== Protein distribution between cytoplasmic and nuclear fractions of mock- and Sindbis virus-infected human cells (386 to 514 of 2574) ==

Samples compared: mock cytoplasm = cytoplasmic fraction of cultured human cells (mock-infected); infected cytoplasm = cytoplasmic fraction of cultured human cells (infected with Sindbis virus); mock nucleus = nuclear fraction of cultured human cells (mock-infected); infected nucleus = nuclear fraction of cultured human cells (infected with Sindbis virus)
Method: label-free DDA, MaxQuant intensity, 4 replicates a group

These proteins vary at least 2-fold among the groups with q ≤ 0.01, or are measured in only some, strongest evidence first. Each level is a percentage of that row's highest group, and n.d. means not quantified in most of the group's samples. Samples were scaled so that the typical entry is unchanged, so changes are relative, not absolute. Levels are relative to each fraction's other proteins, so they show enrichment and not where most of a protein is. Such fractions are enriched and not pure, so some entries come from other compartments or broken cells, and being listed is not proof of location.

SMC6: mock cytoplasm = n.d., infected cytoplasm = 1, mock nucleus = 100, infected nucleus = 57; SUZ12: mock cytoplasm = 1, infected cytoplasm = n.d., mock nucleus = 100, infected nucleus = 93; CASP7: mock cytoplasm = 2, infected cytoplasm = 2, mock nucleus = 60, infected nucleus = 100; KDM3B: mock cytoplasm = 100, infected cytoplasm = 51, mock nucleus = n.d., infected nucleus = <1; PRPF8: mock cytoplasm = 5, infected cytoplasm = 4, mock nucleus = 100, infected nucleus = 78; SP1: mock cytoplasm = 5, infected cytoplasm = 2, mock nucleus = 45, infected nucleus = 100; SUMO1: mock cytoplasm = 8, infected cytoplasm = 5, mock nucleus = 85, infected nucleus = 100; CREB1: mock cytoplasm = 3, infected cytoplasm = 2, mock nucleus = 57, infected nucleus = 100; XAB2: mock cytoplasm = 2, infected cytoplasm = 3, mock nucleus = 100, infected nucleus = 32; NSA2: mock cytoplasm = <1, infected cytoplasm = 1, mock nucleus = 100, infected nucleus = 46; ELOA: mock cytoplasm = 6, infected cytoplasm = 5, mock nucleus = 87, infected nucleus = 100.
CTNNB1: mock cytoplasm = 9, infected cytoplasm = 2, mock nucleus = 92, infected nucleus = 100; YTHDC1: mock cytoplasm = <1, infected cytoplasm = n.d., mock nucleus = 98, infected nucleus = 100; MYO18A: mock cytoplasm = 4, infected cytoplasm = 2, mock nucleus = 50, infected nucleus = 100; MEAF6: mock cytoplasm = 2, infected cytoplasm = n.d., mock nucleus = 100, infected nucleus = 59; SF3B1: mock cytoplasm = 8, infected cytoplasm = 10, mock nucleus = 100, infected nucleus = 88; TPR: mock cytoplasm = 7, infected cytoplasm = 5, mock nucleus = 65, infected nucleus = 100; POM121C/POM121B: mock cytoplasm = 2, infected cytoplasm = n.d., mock nucleus = 89, infected nucleus = 100; IDH1: mock cytoplasm = 86, infected cytoplasm = 100, mock nucleus = 4, infected nucleus = 2; BZW2: mock cytoplasm = 9, infected cytoplasm = 27, mock nucleus = <1, infected nucleus = 100; SAP18: mock cytoplasm = 3, infected cytoplasm = 3, mock nucleus = 75, infected nucleus = 100; U2AF1: mock cytoplasm = 6, infected cytoplasm = 10, mock nucleus = 100, infected nucleus = 87.
AAAS: mock cytoplasm = 10, infected cytoplasm = 4, mock nucleus = 60, infected nucleus = 100; ZC3H18: mock cytoplasm = 2, infected cytoplasm = 4, mock nucleus = 97, infected nucleus = 100; MTREX: mock cytoplasm = 6, infected cytoplasm = 7, mock nucleus = 100, infected nucleus = 49; AK4: mock cytoplasm = 100, infected cytoplasm = 87, mock nucleus = n.d., infected nucleus = 1; TRRAP: mock cytoplasm = <1, infected cytoplasm = 11, mock nucleus = 97, infected nucleus = 100; MPHOSPH6: mock cytoplasm = 2, infected cytoplasm = 2, mock nucleus = 100, infected nucleus = 70; CAP2: mock cytoplasm = 87, infected cytoplasm = 100, mock nucleus = n.d., infected nucleus = 1; GTF2I: mock cytoplasm = 7, infected cytoplasm = 5, mock nucleus = 100, infected nucleus = 90; PROCR: mock cytoplasm = 3, infected cytoplasm = 55, mock nucleus = 55, infected nucleus = 100; ZMYND8: mock cytoplasm = <1, infected cytoplasm = n.d., mock nucleus = 80, infected nucleus = 100; C19orf53: mock cytoplasm = 5, infected cytoplasm = 4, mock nucleus = 100, infected nucleus = 87.
GNG12: mock cytoplasm = 1, infected cytoplasm = 1, mock nucleus = 100, infected nucleus = 91; P3H3: mock cytoplasm = 3, infected cytoplasm = 2, mock nucleus = 80, infected nucleus = 100; ACO1: mock cytoplasm = 83, infected cytoplasm = 100, mock nucleus = n.d., infected nucleus = 2; MRE11: mock cytoplasm = 3, infected cytoplasm = 3, mock nucleus = 66, infected nucleus = 100; EXOSC7: mock cytoplasm = 4, infected cytoplasm = 14, mock nucleus = 100, infected nucleus = 81; USF2: mock cytoplasm = 2, infected cytoplasm = 2, mock nucleus = 56, infected nucleus = 100; UTP3: mock cytoplasm = 4, infected cytoplasm = 5, mock nucleus = 99, infected nucleus = 100; CEP41: mock cytoplasm = 2, infected cytoplasm = 6, mock nucleus = 100, infected nucleus = 78; SFSWAP: mock cytoplasm = 3, infected cytoplasm = 1, mock nucleus = 84, infected nucleus = 100; CWC15: mock cytoplasm = 3, infected cytoplasm = 6, mock nucleus = 100, infected nucleus = 42; SYNE1: mock cytoplasm = 5, infected cytoplasm = 9, mock nucleus = 99, infected nucleus = 100.
EXOSC10: mock cytoplasm = 3, infected cytoplasm = 5, mock nucleus = 100, infected nucleus = 67; AGL: mock cytoplasm = 89, infected cytoplasm = 100, mock nucleus = 2, infected nucleus = 6; SMARCC1: mock cytoplasm = 7, infected cytoplasm = 6, mock nucleus = 94, infected nucleus = 100; HSDL2: mock cytoplasm = 100, infected cytoplasm = 87, mock nucleus = <1, infected nucleus = n.d.; RAD50: mock cytoplasm = 3, infected cytoplasm = 3, mock nucleus = 82, infected nucleus = 100; SRSF2: mock cytoplasm = 6, infected cytoplasm = 9, mock nucleus = 90, infected nucleus = 100; XRCC1: mock cytoplasm = 6, infected cytoplasm = 5, mock nucleus = 77, infected nucleus = 100; CTNNBL1: mock cytoplasm = 6, infected cytoplasm = 11, mock nucleus = 100, infected nucleus = 73; NRDE2: mock cytoplasm = <1, infected cytoplasm = 3, mock nucleus = 100, infected nucleus = 66; ISY1: mock cytoplasm = 2, infected cytoplasm = 2, mock nucleus = 100, infected nucleus = 20; ATAD3A: mock cytoplasm = 6, infected cytoplasm = 6, mock nucleus = 74, infected nucleus = 100.
WDR5: mock cytoplasm = 5, infected cytoplasm = 6, mock nucleus = 100, infected nucleus = 97; GTF3C3: mock cytoplasm = 7, infected cytoplasm = 1, mock nucleus = 100, infected nucleus = 93; HNRNPK: mock cytoplasm = 9, infected cytoplasm = 14, mock nucleus = 99, infected nucleus = 100; GPATCH4: mock cytoplasm = 3, infected cytoplasm = 2, mock nucleus = 100, infected nucleus = 62; HELLS: mock cytoplasm = 16, infected cytoplasm = 2, mock nucleus = 100, infected nucleus = 14; ADD1: mock cytoplasm = 7, infected cytoplasm = 5, mock nucleus = 99, infected nucleus = 100; BCAS2: mock cytoplasm = 3, infected cytoplasm = 5, mock nucleus = 100, infected nucleus = 88; PTBP3: mock cytoplasm = 2, infected cytoplasm = 5, mock nucleus = 100, infected nucleus = 68; CPSF7: mock cytoplasm = 3, infected cytoplasm = 4, mock nucleus = 90, infected nucleus = 100; MCMBP: mock cytoplasm = 100, infected cytoplasm = 97, mock nucleus = 2, infected nucleus = n.d.; MAP2K2: mock cytoplasm = 91, infected cytoplasm = 100, mock nucleus = 2, infected nucleus = 7.
ASH2L: mock cytoplasm = 5, infected cytoplasm = 6, mock nucleus = 90, infected nucleus = 100; CSNK1G1/CSNK1G3/CSNK1G2: mock cytoplasm = 3, infected cytoplasm = n.d., mock nucleus = 76, infected nucleus = 100; POLR2E: mock cytoplasm = 8, infected cytoplasm = 4, mock nucleus = 100, infected nucleus = 42; BASP1: mock cytoplasm = 7, infected cytoplasm = 6, mock nucleus = 81, infected nucleus = 100; TOE1: mock cytoplasm = 4, infected cytoplasm = 8, mock nucleus = 82, infected nucleus = 100; TCOF1: mock cytoplasm = 8, infected cytoplasm = 8, mock nucleus = 66, infected nucleus = 100; CBX1: mock cytoplasm = 4, infected cytoplasm = 4, mock nucleus = 100, infected nucleus = 89; SF3A2: mock cytoplasm = 8, infected cytoplasm = 9, mock nucleus = 100, infected nucleus = 67; CHD7: mock cytoplasm = 2, infected cytoplasm = n.d., mock nucleus = 100, infected nucleus = 48; SIN3A: mock cytoplasm = 4, infected cytoplasm = 4, mock nucleus = 100, infected nucleus = 49; EMG1: mock cytoplasm = 5, infected cytoplasm = 5, mock nucleus = 100, infected nucleus = 76.
GTF3C2: mock cytoplasm = 2, infected cytoplasm = 2, mock nucleus = 68, infected nucleus = 100; RAI14: mock cytoplasm = 9, infected cytoplasm = 4, mock nucleus = 62, infected nucleus = 100; PARN: mock cytoplasm = 3, infected cytoplasm = 2, mock nucleus = 100, infected nucleus = 97; PEPD: mock cytoplasm = 73, infected cytoplasm = 100, mock nucleus = 3, infected nucleus = 2; SYNCRIP: mock cytoplasm = 8, infected cytoplasm = 12, mock nucleus = 92, infected nucleus = 100; SNRPB2: mock cytoplasm = 8, infected cytoplasm = 12, mock nucleus = 100, infected nucleus = 87; SNRPG/SNRPGP15: mock cytoplasm = 3, infected cytoplasm = 5, mock nucleus = 100, infected nucleus = 77; NFIA: mock cytoplasm = 3, infected cytoplasm = 3, mock nucleus = 51, infected nucleus = 100; TPD52: mock cytoplasm = 100, infected cytoplasm = 70, mock nucleus = 3, infected nucleus = 3; SRSF5: mock cytoplasm = 5, infected cytoplasm = 8, mock nucleus = 72, infected nucleus = 100; CHD4: mock cytoplasm = 12, infected cytoplasm = 9, mock nucleus = 99, infected nucleus = 100.
SCYL1: mock cytoplasm = 91, infected cytoplasm = 100, mock nucleus = 1, infected nucleus = n.d.; FAH: mock cytoplasm = 96, infected cytoplasm = 100, mock nucleus = n.d., infected nucleus = 3; PHF6: mock cytoplasm = 5, infected cytoplasm = 7, mock nucleus = 100, infected nucleus = 72; NDC1: mock cytoplasm = 14, infected cytoplasm = 6, mock nucleus = 59, infected nucleus = 100; SNRPA1: mock cytoplasm = 9, infected cytoplasm = 11, mock nucleus = 100, infected nucleus = 87; MEN1: mock cytoplasm = n.d., infected cytoplasm = 2, mock nucleus = 100, infected nucleus = 96; VEZF1: mock cytoplasm = 2, infected cytoplasm = 1, mock nucleus = 100, infected nucleus = 90; TFCP2: mock cytoplasm = <1, infected cytoplasm = 5, mock nucleus = 72, infected nucleus = 100; SCAF11: mock cytoplasm = 2, infected cytoplasm = 1, mock nucleus = 100, infected nucleus = 60; FARP1: mock cytoplasm = n.d., infected cytoplasm = 2, mock nucleus = 100, infected nucleus = 94; EXOSC2: mock cytoplasm = 6, infected cytoplasm = 9, mock nucleus = 100, infected nucleus = 89.
GNB2: mock cytoplasm = 5, infected cytoplasm = 1, mock nucleus = 100, infected nucleus = 83; SF3A1: mock cytoplasm = 10, infected cytoplasm = 12, mock nucleus = 100, infected nucleus = 79; PDCD11: mock cytoplasm = 3, infected cytoplasm = 3, mock nucleus = 100, infected nucleus = 91; AHCTF1: mock cytoplasm = <1, infected cytoplasm = n.d., mock nucleus = 97, infected nucleus = 100; GPC4: mock cytoplasm = 2, infected cytoplasm = n.d., mock nucleus = 100, infected nucleus = 26; U2AF2: mock cytoplasm = 7, infected cytoplasm = 13, mock nucleus = 100, infected nucleus = 76; ZCRB1: mock cytoplasm = 7, infected cytoplasm = 5, mock nucleus = 100, infected nucleus = 75; DHX37: mock cytoplasm = 2, infected cytoplasm = 2, mock nucleus = 100, infected nucleus = 41; DLD: mock cytoplasm = 100, infected cytoplasm = 86, mock nucleus = 17, infected nucleus = 3; PTBP1: mock cytoplasm = 6, infected cytoplasm = 11, mock nucleus = 100, infected nucleus = 76; BMI1/PCGF2: mock cytoplasm = 2, infected cytoplasm = 4, mock nucleus = 100, infected nucleus = 99.
CDK12: mock cytoplasm = 3, infected cytoplasm = 6, mock nucleus = 83, infected nucleus = 100; LLPH: mock cytoplasm = 4, infected cytoplasm = 4, mock nucleus = 100, infected nucleus = 69; TRIM24: mock cytoplasm = 1, infected cytoplasm = 1, mock nucleus = 100, infected nucleus = 77; RBM6: mock cytoplasm = n.d., infected cytoplasm = 3, mock nucleus = 90, infected nucleus = 100; SF3B2: mock cytoplasm = 8, infected cytoplasm = 9, mock nucleus = 100, infected nucleus = 84; PBX1: mock cytoplasm = 4, infected cytoplasm = 2, mock nucleus = 71, infected nucleus = 100; CPSF3: mock cytoplasm = 10, infected cytoplasm = 6, mock nucleus = 100, infected nucleus = 86; OAT: mock cytoplasm = 100, infected cytoplasm = 72, mock nucleus = 8, infected nucleus = 4; SRRT: mock cytoplasm = 10, infected cytoplasm = 15, mock nucleus = 100, infected nucleus = 86; WBP11: mock cytoplasm = 6, infected cytoplasm = 12, mock nucleus = 100, infected nucleus = 47; NOC3L: mock cytoplasm = 3, infected cytoplasm = 4, mock nucleus = 86, infected nucleus = 100.
LUC7L3: mock cytoplasm = 4, infected cytoplasm = 9, mock nucleus = 78, infected nucleus = 100; DDX42: mock cytoplasm = 9, infected cytoplasm = 13, mock nucleus = 100, infected nucleus = 96; TMEM201: mock cytoplasm = 2, infected cytoplasm = n.d., mock nucleus = 71, infected nucleus = 100; VRK1: mock cytoplasm = 4, infected cytoplasm = 7, mock nucleus = 88, infected nucleus = 100; SRRM2: mock cytoplasm = 12, infected cytoplasm = 9, mock nucleus = 73, infected nucleus = 100; SATB2: mock cytoplasm = 3, infected cytoplasm = 1, mock nucleus = 33, infected nucleus = 100; CPSF4: mock cytoplasm = n.d., infected cytoplasm = 1, mock nucleus = 100, infected nucleus = 90; KHDRBS1: mock cytoplasm = 8, infected cytoplasm = 15, mock nucleus = 100, infected nucleus = 83.